Title: Fecal sphingomyelins and ceramides in six-month-old infants with atopic dermatitis, with or without food allergy

Stool from six-month-old infants in a birth cohort was analysed by targeted LC-MS/MS for ceramides and sphingomyelins. Three groups are compared: healthy infants, infants with atopic dermatitis alone, and infants with atopic dermatitis plus food allergy. Sphingolipids are structural membrane lipids and signalling molecules involved in inflammation and epithelial barrier function. In infant stool they can come from diet (milk or formula), gut microbes and shed intestinal cells.

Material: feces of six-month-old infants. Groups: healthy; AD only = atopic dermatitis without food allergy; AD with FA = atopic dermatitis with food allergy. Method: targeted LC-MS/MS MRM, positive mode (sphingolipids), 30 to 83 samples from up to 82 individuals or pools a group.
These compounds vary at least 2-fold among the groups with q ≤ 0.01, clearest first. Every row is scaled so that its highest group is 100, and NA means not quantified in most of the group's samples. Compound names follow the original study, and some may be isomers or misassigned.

Compound	healthy	AD only	AD with FA
SM 18:1;O2/24:0	62	16	100
SM 18:1;O2/24:1	45	16	100
SM 18:1;O2/18:0	40	15	100
SM 18:1;O2/18:1	42	21	100
Cer 18:1;O2/24:1	78	39	100
Cer 18:1;O2/20:0	100	35	83
Cer 18:1;O2/24:0	100	33	81
Cer 18:1;O2/18:0	93	43	100

All four varying sphingomyelin species peak in the atopic dermatitis with food allergy group. Ceramides are similar between healthy infants and that group. All eight varying species are lowest in infants with atopic dermatitis alone, which points to a broad shift in fecal lipid content rather than one pathway. Amounts are per mg of stool and vary widely between infants, so stool consistency and feeding type could contribute. The food-allergy group has 83 samples from 82 infants.